# Protein cargo of extracellular vesicles from three human multiple myeloma cell lines: NCI-H929, MM.1S and U266

Multiple myeloma is a cancer of antibody-producing plasma cells that grows in the bone marrow, where tumour cells exchange signals with surrounding cells, partly through small extracellular vesicles. Vesicles were collected by ultracentrifugation and density-gradient purification from serum-free conditioned medium of three myeloma cell lines: NCI-H929, MM.1S and U266. Their protein content was compared by label-free mass spectrometry. In the same study, vesicles from H929 cells were taken up most efficiently by THP-1 monocytes and most strongly raised their IL-6 and MMP-9 secretion.

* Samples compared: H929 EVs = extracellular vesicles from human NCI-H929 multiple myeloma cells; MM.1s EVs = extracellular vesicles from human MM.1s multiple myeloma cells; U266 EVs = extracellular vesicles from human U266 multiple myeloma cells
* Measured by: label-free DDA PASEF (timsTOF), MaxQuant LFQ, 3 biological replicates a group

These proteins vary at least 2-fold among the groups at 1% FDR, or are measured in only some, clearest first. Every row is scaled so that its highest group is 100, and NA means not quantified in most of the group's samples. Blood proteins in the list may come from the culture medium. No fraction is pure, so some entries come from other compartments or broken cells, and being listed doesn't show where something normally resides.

CD9 [P21926]: H929 EVs = NA, MM.1s EVs = 100, U266 EVs = <1; PTPRC [P08575]: H929 EVs = 100, MM.1s EVs = NA, U266 EVs = <1; AHNAK [Q09666]: H929 EVs = <1, MM.1s EVs = <1, U266 EVs = 100; SQSTM1 [Q13501]: H929 EVs = <1, MM.1s EVs = 10, U266 EVs = 100; TMT1A [Q9H8H3]: H929 EVs = 2, MM.1s EVs = 100, U266 EVs = <1; FLNB [O75369]: H929 EVs = 72, MM.1s EVs = <1, U266 EVs = 100; ICAM1 [P05362]: H929 EVs = <1, MM.1s EVs = 5, U266 EVs = 100; MYO1D [O94832]: H929 EVs = <1, MM.1s EVs = 7, U266 EVs = 100; VAT1 [Q99536]: H929 EVs = 100, MM.1s EVs = <1, U266 EVs = 14; LCK [P06239]: H929 EVs = 100, MM.1s EVs = 2, U266 EVs = <1; TSPY1/TSPY10/TSPY3/… [Q01534]: H929 EVs = <1, MM.1s EVs = NA, U266 EVs = 100; ARHGDIB [P52566]: H929 EVs = 100, MM.1s EVs = 29, U266 EVs = <1; SYNGR2 [O43760]: H929 EVs = <1, MM.1s EVs = 100, U266 EVs = 25; TXNDC5 [Q8NBS9]: H929 EVs = 1, MM.1s EVs = 79, U266 EVs = 100; CD44 [P16070]: H929 EVs = <1, MM.1s EVs = 100, U266 EVs = 59; ACTN1 [P12814]: H929 EVs = 26, MM.1s EVs = 1, U266 EVs = 100; CD81 [P60033]: H929 EVs = 100, MM.1s EVs = NA, U266 EVs = <1; ERICH3 [Q5RHP9]: H929 EVs = <1, MM.1s EVs = <1, U266 EVs = 100; PAGE5 [Q96GU1]: H929 EVs = <1, MM.1s EVs = NA, U266 EVs = 100; CXCR4 [P61073]: H929 EVs = 85, MM.1s EVs = 1, U266 EVs = 100; LSP1 [P33241]: H929 EVs = <1, MM.1s EVs = 100, U266 EVs = NA; NIBAN1 [Q9BZQ8]: H929 EVs = <1, MM.1s EVs = 3, U266 EVs = 100; H1-5 [P16401]: H929 EVs = 100, MM.1s EVs = 14, U266 EVs = 1; WARS1 [P23381]: H929 EVs = 13, MM.1s EVs = 2, U266 EVs = 100; IL16 [Q14005]: H929 EVs = 1, MM.1s EVs = 74, U266 EVs = 100; MARCKSL1 [P49006]: H929 EVs = 100, MM.1s EVs = 12, U266 EVs = 2.
IDH2 [P48735]: H929 EVs = 100, MM.1s EVs = 46, U266 EVs = 3; CLIC2 [O15247]: H929 EVs = 2, MM.1s EVs = 100, U266 EVs = 10; UCHL1 [P09936]: H929 EVs = <1, MM.1s EVs = 100, U266 EVs = 97; PDCD4 [Q53EL6]: H929 EVs = 2, MM.1s EVs = 2, U266 EVs = 100; MAP4K4/TNIK [O95819]: H929 EVs = 100, MM.1s EVs = 2, U266 EVs = <1; HOMER3 [Q9NSC5]: H929 EVs = 2, MM.1s EVs = 2, U266 EVs = 100; PRKCA [P17252]: H929 EVs = 100, MM.1s EVs = 12, U266 EVs = <1; SCRN1 [Q12765]: H929 EVs = <1, MM.1s EVs = NA, U266 EVs = 100; ITGA4 [P13612]: H929 EVs = 100, MM.1s EVs = 2, U266 EVs = 25; TPD52 [P55327]: H929 EVs = 4, MM.1s EVs = 39, U266 EVs = 100; FLOT1 [O75955]: H929 EVs = 4, MM.1s EVs = 72, U266 EVs = 100; CD70 [P32970]: H929 EVs = 3, MM.1s EVs = 32, U266 EVs = 100; ITGB1 [P05556]: H929 EVs = 100, MM.1s EVs = 2, U266 EVs = 20; PPP1R18 [Q6NYC8]: H929 EVs = 2, MM.1s EVs = 4, U266 EVs = 100; IFI16 [Q16666]: H929 EVs = 100, MM.1s EVs = 18, U266 EVs = 1; EHD3 [Q9NZN3]: H929 EVs = 4, MM.1s EVs = 2, U266 EVs = 100; LMAN1 [P49257]: H929 EVs = 5, MM.1s EVs = 100, U266 EVs = 17; S100A11 [P31949]: H929 EVs = 3, MM.1s EVs = 100, U266 EVs = 1; ATOX1 [O00244]: H929 EVs = 4, MM.1s EVs = 9, U266 EVs = 100; OAS3 [Q9Y6K5]: H929 EVs = 4, MM.1s EVs = NA, U266 EVs = 100; GNPDA1 [P46926]: H929 EVs = 4, MM.1s EVs = 62, U266 EVs = 100; ANXA2/ANXA2P2 [P07355]: H929 EVs = 5, MM.1s EVs = 83, U266 EVs = 100; SEPTIN9 [Q9UHD8]: H929 EVs = 100, MM.1s EVs = 23, U266 EVs = 3; KIF14 [Q15058]: H929 EVs = 100, MM.1s EVs = 34, U266 EVs = 2; CORO1A [P31146]: H929 EVs = 8, MM.1s EVs = 65, U266 EVs = 100; GSTM1/GSTM4/GSTM5 [P09488]: H929 EVs = 9, MM.1s EVs = 3, U266 EVs = 100.
SNTB1 [Q13884]: H929 EVs = 2, MM.1s EVs = NA, U266 EVs = 100; CD59 [P13987]: H929 EVs = 6, MM.1s EVs = 60, U266 EVs = 100; STK10 [O94804]: H929 EVs = 2, MM.1s EVs = 5, U266 EVs = 100; ASS1 [P00966]: H929 EVs = 11, MM.1s EVs = 2, U266 EVs = 100; ITGB7 [P26010]: H929 EVs = 2, MM.1s EVs = 100, U266 EVs = 10; SELPLG [Q14242]: H929 EVs = 6, MM.1s EVs = 66, U266 EVs = 100; CD28 [P10747]: H929 EVs = 2, MM.1s EVs = 12, U266 EVs = 100; ASNS [P08243]: H929 EVs = 3, MM.1s EVs = 100, U266 EVs = 10; BASP1 [P80723]: H929 EVs = NA, MM.1s EVs = 100, U266 EVs = 3; GNG7 [O60262]: H929 EVs = 2, MM.1s EVs = 69, U266 EVs = 100; RCC2 [Q9P258]: H929 EVs = 100, MM.1s EVs = 15, U266 EVs = 4; LYN [P07948]: H929 EVs = 3, MM.1s EVs = 26, U266 EVs = 100; TAGLN2 [P37802]: H929 EVs = 18, MM.1s EVs = 100, U266 EVs = 4; ESD [P10768]: H929 EVs = 100, MM.1s EVs = NA, U266 EVs = 5; PDXK [O00764]: H929 EVs = 3, MM.1s EVs = 100, U266 EVs = 10; ALDOC [P09972]: H929 EVs = 6, MM.1s EVs = 39, U266 EVs = 100; FLOT2 [Q14254]: H929 EVs = 6, MM.1s EVs = 73, U266 EVs = 100; CIT [O14578]: H929 EVs = 100, MM.1s EVs = 26, U266 EVs = 2; ITK [Q08881]: H929 EVs = 100, MM.1s EVs = NA, U266 EVs = 2; TPD52L2 [O43399]: H929 EVs = 7, MM.1s EVs = 34, U266 EVs = 100; GALM [Q96C23]: H929 EVs = 3, MM.1s EVs = 19, U266 EVs = 100; HCLS1 [P14317]: H929 EVs = 4, MM.1s EVs = 58, U266 EVs = 100; NAMPT [P43490]: H929 EVs = 5, MM.1s EVs = 69, U266 EVs = 100; F11R [Q9Y624]: H929 EVs = 6, MM.1s EVs = 100, U266 EVs = 68; MZB1 [Q8WU39]: H929 EVs = 6, MM.1s EVs = 100, U266 EVs = 6; CLU [P10909]: H929 EVs = 3, MM.1s EVs = 100, U266 EVs = NA.
FLNA [P21333]: H929 EVs = 81, MM.1s EVs = 9, U266 EVs = 100; SCAMP4 [Q969E2]: H929 EVs = 5, MM.1s EVs = 28, U266 EVs = 100; INPP5D [Q92835]: H929 EVs = 3, MM.1s EVs = 4, U266 EVs = 100; PSPH [P78330]: H929 EVs = 4, MM.1s EVs = 32, U266 EVs = 100; G6PD [P11413]: H929 EVs = 100, MM.1s EVs = 7, U266 EVs = 89; MARCKS [P29966]: H929 EVs = NA, MM.1s EVs = 11, U266 EVs = 100; FUS [P35637]: H929 EVs = 100, MM.1s EVs = 7, U266 EVs = 23; HNRNPDL [O14979]: H929 EVs = 100, MM.1s EVs = 15, U266 EVs = 9; HLA-C [P10321]: H929 EVs = 5, MM.1s EVs = 17, U266 EVs = 100; HNRNPD [Q14103]: H929 EVs = 100, MM.1s EVs = 62, U266 EVs = 12; CSTB [P04080]: H929 EVs = 4, MM.1s EVs = 100, U266 EVs = 12; EPB41 [P11171]: H929 EVs = 10, MM.1s EVs = 14, U266 EVs = 100; HMGB1/HMGB1P1 [P09429]: H929 EVs = 100, MM.1s EVs = 36, U266 EVs = 10; CDV3 [Q9UKY7]: H929 EVs = 7, MM.1s EVs = 47, U266 EVs = 100; GCN1 [Q92616]: H929 EVs = 7, MM.1s EVs = 26, U266 EVs = 100; CNDP2 [Q96KP4]: H929 EVs = 6, MM.1s EVs = 70, U266 EVs = 100; SLC30A1 [Q9Y6M5]: H929 EVs = 5, MM.1s EVs = 100, U266 EVs = 18; GPX4 [P36969]: H929 EVs = 10, MM.1s EVs = 7, U266 EVs = 100; RRBP1 [Q9P2E9]: H929 EVs = 4, MM.1s EVs = 100, U266 EVs = 8; CAST [P20810]: H929 EVs = 4, MM.1s EVs = 10, U266 EVs = 100; PGM1 [P36871]: H929 EVs = 5, MM.1s EVs = 100, U266 EVs = 21; HNRNPA1/HNRNPA1L2 [P09651]: H929 EVs = 100, MM.1s EVs = 34, U266 EVs = 13; FHL1 [Q13642]: H929 EVs = 6, MM.1s EVs = 100, U266 EVs = 9; FABP5 [Q01469]: H929 EVs = 24, MM.1s EVs = 100, U266 EVs = 6; ENO2 [P09104]: H929 EVs = 10, MM.1s EVs = 100, U266 EVs = 26; TPI1 [P60174]: H929 EVs = 13, MM.1s EVs = 100, U266 EVs = 33.
PBXIP1 [Q96AQ6]: H929 EVs = 6, MM.1s EVs = 24, U266 EVs = 100; SLC1A4 [P43007]: H929 EVs = 6, MM.1s EVs = 88, U266 EVs = 100; CORO1C [Q9ULV4]: H929 EVs = 11, MM.1s EVs = 77, U266 EVs = 100; ANXA5 [P08758]: H929 EVs = 14, MM.1s EVs = 71, U266 EVs = 100; NPEPPS [P55786]: H929 EVs = 10, MM.1s EVs = 61, U266 EVs = 100; HADH [Q16836]: H929 EVs = 90, MM.1s EVs = 100, U266 EVs = 8; CYCS [P99999]: H929 EVs = 12, MM.1s EVs = 100, U266 EVs = 6; DHX15 [O43143]: H929 EVs = 100, MM.1s EVs = 22, U266 EVs = 8; GGCT [O75223]: H929 EVs = 10, MM.1s EVs = 24, U266 EVs = 100; TUBA4A [P68366]: H929 EVs = 10, MM.1s EVs = 100, U266 EVs = 31; RENBP [P51606]: H929 EVs = NA, MM.1s EVs = 7, U266 EVs = 100; HMGB2 [P26583]: H929 EVs = 100, MM.1s EVs = 74, U266 EVs = 6; PTPN6 [P29350]: H929 EVs = 19, MM.1s EVs = 100, U266 EVs = 9; BIN2 [Q9UBW5]: H929 EVs = 8, MM.1s EVs = 100, U266 EVs = 24; UAP1L1 [Q3KQV9]: H929 EVs = 6, MM.1s EVs = NA, U266 EVs = 100; ACAP1 [Q15027]: H929 EVs = 100, MM.1s EVs = NA, U266 EVs = 8; SF3A3 [Q12874]: H929 EVs = 100, MM.1s EVs = 16, U266 EVs = 7; APOBEC3C [Q9NRW3]: H929 EVs = 10, MM.1s EVs = 100, U266 EVs = 45; RAP1GDS1 [P52306]: H929 EVs = 100, MM.1s EVs = 28, U266 EVs = 11; SEC23B [Q15437]: H929 EVs = 18, MM.1s EVs = 100, U266 EVs = 10; SCP2 [P22307]: H929 EVs = 100, MM.1s EVs = NA, U266 EVs = 7; STAT1 [P42224]: H929 EVs = 11, MM.1s EVs = 8, U266 EVs = 100; NME2 [P22392]: H929 EVs = 17, MM.1s EVs = 83, U266 EVs = 100; IMPA1 [P29218]: H929 EVs = 35, MM.1s EVs = 9, U266 EVs = 100; BAG2 [O95816]: H929 EVs = 100, MM.1s EVs = 10, U266 EVs = 26; TALDO1 [P37837]: H929 EVs = 29, MM.1s EVs = 100, U266 EVs = 11.
MYL4 [P12829]: H929 EVs = 100, MM.1s EVs = NA, U266 EVs = 12; EZR [P15311]: H929 EVs = 13, MM.1s EVs = 28, U266 EVs = 100; H1-3 [P16402]: H929 EVs = 100, MM.1s EVs = 11, U266 EVs = 43; IQGAP2 [Q13576]: H929 EVs = 100, MM.1s EVs = 34, U266 EVs = 8; CIB1 [Q99828]: H929 EVs = 10, MM.1s EVs = 100, U266 EVs = 18; CD48 [P09326]: H929 EVs = 15, MM.1s EVs = 100, U266 EVs = 52; SLC1A5 [Q15758]: H929 EVs = 20, MM.1s EVs = 100, U266 EVs = 78; DAD1 [P61803]: H929 EVs = 10, MM.1s EVs = 100, U266 EVs = 21; FKBP3 [Q00688]: H929 EVs = 47, MM.1s EVs = 10, U266 EVs = 100; CAD [P27708]: H929 EVs = 89, MM.1s EVs = 10, U266 EVs = 100; MPI [P34949]: H929 EVs = 11, MM.1s EVs = 32, U266 EVs = 100; MDH1 [P40925]: H929 EVs = 16, MM.1s EVs = 88, U266 EVs = 100; ABRACL [Q9P1F3]: H929 EVs = 100, MM.1s EVs = 22, U266 EVs = 11; EIF5 [P55010]: H929 EVs = 49, MM.1s EVs = 13, U266 EVs = 100; DNAJA1 [P31689]: H929 EVs = 100, MM.1s EVs = 15, U266 EVs = 28; CLIC1 [O00299]: H929 EVs = 21, MM.1s EVs = 47, U266 EVs = 100; SUPT16H [Q9Y5B9]: H929 EVs = 100, MM.1s EVs = 10, U266 EVs = 13; EFTUD2 [Q15029]: H929 EVs = 100, MM.1s EVs = 22, U266 EVs = 10; ARHGAP17 [Q68EM7]: H929 EVs = 11, MM.1s EVs = 11, U266 EVs = 100; PDAP1 [Q13442]: H929 EVs = 13, MM.1s EVs = 13, U266 EVs = 100; GYG1 [P46976]: H929 EVs = 12, MM.1s EVs = 100, U266 EVs = 45; PFKL [P17858]: H929 EVs = 19, MM.1s EVs = 100, U266 EVs = 46; SF3B1 [O75533]: H929 EVs = 100, MM.1s EVs = 13, U266 EVs = 10; VCP [P55072]: H929 EVs = 21, MM.1s EVs = 100, U266 EVs = 35; KIF4A [O95239]: H929 EVs = 100, MM.1s EVs = 13, U266 EVs = 30; NHERF1 [O14745]: H929 EVs = 16, MM.1s EVs = 45, U266 EVs = 100.
SUB1 [P53999]: H929 EVs = 13, MM.1s EVs = 100, U266 EVs = 27; EHD4 [Q9H223]: H929 EVs = 12, MM.1s EVs = 46, U266 EVs = 100; EIF4A3 [P38919]: H929 EVs = 100, MM.1s EVs = 22, U266 EVs = 14; PSPC1 [Q8WXF1]: H929 EVs = 85, MM.1s EVs = 100, U266 EVs = 15; HLA-B [P01889]: H929 EVs = 15, MM.1s EVs = 33, U266 EVs = 100; ACTL6A [O96019]: H929 EVs = 100, MM.1s EVs = 66, U266 EVs = 12; U2AF2 [P26368]: H929 EVs = 87, MM.1s EVs = 100, U266 EVs = 12; TBC1D15 [Q8TC07]: H929 EVs = 48, MM.1s EVs = 15, U266 EVs = 100; AKR1A1 [P14550]: H929 EVs = 18, MM.1s EVs = 90, U266 EVs = 100; SLC7A1 [P30825]: H929 EVs = 100, MM.1s EVs = 15, U266 EVs = 58; SNAP23 [O00161]: H929 EVs = 43, MM.1s EVs = 17, U266 EVs = 100; GNAQ [P50148]: H929 EVs = 100, MM.1s EVs = 14, U266 EVs = NA; SH3GLB2 [Q9NR46]: H929 EVs = 15, MM.1s EVs = 62, U266 EVs = 100; ENO1 [P06733]: H929 EVs = 25, MM.1s EVs = 72, U266 EVs = 100; PFKM [P08237]: H929 EVs = 15, MM.1s EVs = 100, U266 EVs = 76; GPI [P06744]: H929 EVs = 22, MM.1s EVs = 100, U266 EVs = 44; EWSR1 [Q01844]: H929 EVs = 65, MM.1s EVs = 100, U266 EVs = 18; HM13 [Q8TCT9]: H929 EVs = 16, MM.1s EVs = 100, U266 EVs = 26; FMNL1 [O95466]: H929 EVs = 44, MM.1s EVs = 16, U266 EVs = 100; GNG2 [P59768]: H929 EVs = 100, MM.1s EVs = NA, U266 EVs = 10; SOD1 [P00441]: H929 EVs = 17, MM.1s EVs = 43, U266 EVs = 100; EHD1 [Q9H4M9]: H929 EVs = 68, MM.1s EVs = 18, U266 EVs = 100; PFKP [Q01813]: H929 EVs = 100, MM.1s EVs = 26, U266 EVs = 70; NUDT1 [P36639]: H929 EVs = 100, MM.1s EVs = NA, U266 EVs = 16; GET3 [O43681]: H929 EVs = 18, MM.1s EVs = 22, U266 EVs = 100; RRM2 [P31350]: H929 EVs = 17, MM.1s EVs = 91, U266 EVs = 100.
ALDOA [P04075]: H929 EVs = 23, MM.1s EVs = 87, U266 EVs = 100; HSPA1A/HSPA1B [P0DMV8]: H929 EVs = 19, MM.1s EVs = 100, U266 EVs = 55; GSTP1 [P09211]: H929 EVs = 27, MM.1s EVs = 100, U266 EVs = 34; PRC1 [O43663]: H929 EVs = 100, MM.1s EVs = 17, U266 EVs = 66; AP3D1 [O14617]: H929 EVs = 20, MM.1s EVs = 68, U266 EVs = 100; SLC38A2 [Q96QD8]: H929 EVs = 24, MM.1s EVs = 19, U266 EVs = 100; HNRNPAB [Q99729]: H929 EVs = 100, MM.1s EVs = 73, U266 EVs = 21; TMSB10 [P63313]: H929 EVs = 100, MM.1s EVs = 18, U266 EVs = 36; BCAP31 [P51572]: H929 EVs = 18, MM.1s EVs = 37, U266 EVs = 100; YWHAB [P31946]: H929 EVs = 22, MM.1s EVs = 77, U266 EVs = 100; SRSF11 [Q05519]: H929 EVs = 100, MM.1s EVs = NA, U266 EVs = 9; BLVRB [P30043]: H929 EVs = 22, MM.1s EVs = 63, U266 EVs = 100; CPNE3 [O75131]: H929 EVs = 24, MM.1s EVs = 23, U266 EVs = 100; TKT [P29401]: H929 EVs = 27, MM.1s EVs = 100, U266 EVs = 25; ABI1 [Q8IZP0]: H929 EVs = 68, MM.1s EVs = 100, U266 EVs = 20; PSME2 [Q9UL46]: H929 EVs = 26, MM.1s EVs = 62, U266 EVs = 100; FDPS [P14324]: H929 EVs = 27, MM.1s EVs = 100, U266 EVs = 38; DPP3 [Q9NY33]: H929 EVs = 33, MM.1s EVs = 100, U266 EVs = 20; PPP2R2A [P63151]: H929 EVs = 45, MM.1s EVs = 100, U266 EVs = 24; EIF3J [O75822]: H929 EVs = 21, MM.1s EVs = 39, U266 EVs = 100; PEBP1 [P30086]: H929 EVs = 21, MM.1s EVs = 50, U266 EVs = 100; PLP2 [Q04941]: H929 EVs = 23, MM.1s EVs = 100, U266 EVs = 56; RAB35 [Q15286]: H929 EVs = 57, MM.1s EVs = 23, U266 EVs = 100; VARS1 [P26640]: H929 EVs = 32, MM.1s EVs = 100, U266 EVs = 58; ADA [P00813]: H929 EVs = 100, MM.1s EVs = 32, U266 EVs = 28; GMPS [P49915]: H929 EVs = 100, MM.1s EVs = 74, U266 EVs = 23.
PSME1 [Q06323]: H929 EVs = 25, MM.1s EVs = 42, U266 EVs = 100; MSN [P26038]: H929 EVs = 27, MM.1s EVs = 35, U266 EVs = 100; LDHA [P00338]: H929 EVs = 27, MM.1s EVs = 100, U266 EVs = 67; HSP90B1 [P14625]: H929 EVs = 24, MM.1s EVs = 100, U266 EVs = 38; CKAP4 [Q07065]: H929 EVs = 28, MM.1s EVs = 100, U266 EVs = NA; PAICS [P22234]: H929 EVs = 100, MM.1s EVs = 82, U266 EVs = 33; GNAI3 [P08754]: H929 EVs = 35, MM.1s EVs = 26, U266 EVs = 100; SH2D1A [O60880]: H929 EVs = 100, MM.1s EVs = NA, U266 EVs = 18; PARP1 [P09874]: H929 EVs = 29, MM.1s EVs = 100, U266 EVs = 29; FH [P07954]: H929 EVs = 27, MM.1s EVs = 100, U266 EVs = 31; EEF1D [P29692]: H929 EVs = 32, MM.1s EVs = 100, U266 EVs = 34; MYO1B [O43795]: H929 EVs = 100, MM.1s EVs = 19, U266 EVs = NA; ACTN4 [O43707]: H929 EVs = 31, MM.1s EVs = 96, U266 EVs = 100; SLC7A5 [Q01650]: H929 EVs = 80, MM.1s EVs = 28, U266 EVs = 100; KPNA2 [P52292]: H929 EVs = 63, MM.1s EVs = 28, U266 EVs = 100; EIF5A/EIF5AL1 [P63241]: H929 EVs = 98, MM.1s EVs = 100, U266 EVs = 33; PKM [P14618]: H929 EVs = 37, MM.1s EVs = 38, U266 EVs = 100; CSRP1 [P21291]: H929 EVs = 29, MM.1s EVs = 31, U266 EVs = 100; USO1 [O60763]: H929 EVs = 56, MM.1s EVs = 100, U266 EVs = 29; LDHB [P07195]: H929 EVs = 38, MM.1s EVs = 100, U266 EVs = 38; PSAT1 [Q9Y617]: H929 EVs = 33, MM.1s EVs = 68, U266 EVs = 100; XRCC5 [P13010]: H929 EVs = 100, MM.1s EVs = 39, U266 EVs = 36; SLC3A2 [P08195]: H929 EVs = 51, MM.1s EVs = 35, U266 EVs = 100; FKBP4 [Q02790]: H929 EVs = 47, MM.1s EVs = 100, U266 EVs = 34; RPN2 [P04844]: H929 EVs = 77, MM.1s EVs = 100, U266 EVs = 32; CAPZA2 [P47755]: H929 EVs = 32, MM.1s EVs = 100, U266 EVs = 72.
ARHGDIA [P52565]: H929 EVs = 32, MM.1s EVs = 100, U266 EVs = 83; RAB5A [P20339]: H929 EVs = 32, MM.1s EVs = 39, U266 EVs = 100; UBA1 [P22314]: H929 EVs = 90, MM.1s EVs = 100, U266 EVs = 39; RAB18 [Q9NP72]: H929 EVs = 45, MM.1s EVs = 33, U266 EVs = 100; VIM [P08670]: H929 EVs = 36, MM.1s EVs = 98, U266 EVs = 100; ACLY [P53396]: H929 EVs = 100, MM.1s EVs = 46, U266 EVs = 36; EEF1B2 [P24534]: H929 EVs = 39, MM.1s EVs = 100, U266 EVs = 54; KPNB1 [Q14974]: H929 EVs = 38, MM.1s EVs = 39, U266 EVs = 100; TMSB4X [P62328]: H929 EVs = 94, MM.1s EVs = 37, U266 EVs = 100; GARS1 [P41250]: H929 EVs = 39, MM.1s EVs = 56, U266 EVs = 100; RPS6KA3 [P51812]: H929 EVs = 35, MM.1s EVs = 36, U266 EVs = 100; HNRNPA3 [P51991]: H929 EVs = 100, MM.1s EVs = 49, U266 EVs = 36; SORD [Q00796]: H929 EVs = 100, MM.1s EVs = 24, U266 EVs = NA; ARPC4 [P59998]: H929 EVs = 39, MM.1s EVs = 100, U266 EVs = 42; AHCY [P23526]: H929 EVs = 42, MM.1s EVs = 81, U266 EVs = 100; EEF1G [P26641]: H929 EVs = 42, MM.1s EVs = 100, U266 EVs = 48; IMPDH2 [P12268]: H929 EVs = 55, MM.1s EVs = 40, U266 EVs = 100; SMC4 [Q9NTJ3]: H929 EVs = 100, MM.1s EVs = 49, U266 EVs = 40; OTUB1 [Q96FW1]: H929 EVs = NA, MM.1s EVs = 100, U266 EVs = 67; ICAM3 [P32942]: H929 EVs = NA, MM.1s EVs = 79, U266 EVs = 100; GSTO1 [P78417]: H929 EVs = 79, MM.1s EVs = 100, U266 EVs = NA; CD99 [P14209]: H929 EVs = 100, MM.1s EVs = NA, U266 EVs = NA; DBN1 [Q16643]: H929 EVs = 100, MM.1s EVs = NA, U266 EVs = NA; MAGEB2 [O15479]: H929 EVs = NA, MM.1s EVs = NA, U266 EVs = 100; SIT1 [Q9Y3P8]: H929 EVs = 100, MM.1s EVs = NA, U266 EVs = NA; PAGE2/PAGE2B [Q7Z2X7]: H929 EVs = NA, MM.1s EVs = NA, U266 EVs = 100.
CD3D [P04234]: H929 EVs = 100, MM.1s EVs = NA, U266 EVs = NA; PTPRCAP [Q14761]: H929 EVs = 100, MM.1s EVs = NA, U266 EVs = NA; HVCN1 [Q96D96]: H929 EVs = NA, MM.1s EVs = NA, U266 EVs = 100; IGHE [P01854]: H929 EVs = NA, MM.1s EVs = NA, U266 EVs = 100; SEMA4A [Q9H3S1]: H929 EVs = NA, MM.1s EVs = 100, U266 EVs = NA; CD5 [P06127]: H929 EVs = 100, MM.1s EVs = NA, U266 EVs = NA; STOM [P27105]: H929 EVs = NA, MM.1s EVs = NA, U266 EVs = 100; COTL1 [Q14019]: H929 EVs = 100, MM.1s EVs = NA, U266 EVs = NA; LGALS3 [P17931]: H929 EVs = NA, MM.1s EVs = NA, U266 EVs = 100; MAGEA4 [P43358]: H929 EVs = NA, MM.1s EVs = NA, U266 EVs = 100; ZAP70 [P43403]: H929 EVs = 100, MM.1s EVs = NA, U266 EVs = NA; TSPAN7 [P41732]: H929 EVs = 100, MM.1s EVs = NA, U266 EVs = NA.

The tetraspanin CD9 is concentrated in MM.1S vesicles and was not detected in H929 vesicles, while the leukocyte phosphatase CD45 (PTPRC) and the kinase LCK are highest in H929 vesicles. Vesicles from U266 carry the T-cell co-receptor CD28, ICAM1 and Y-linked TSPY proteins, in line with the male origin of this line. Because each group is a separate cell line, differences reflect the distinct make-up of each line as well as any selective vesicle packaging. The three replicates in each group are repeat vesicle preparations from that single line, not samples from different patients.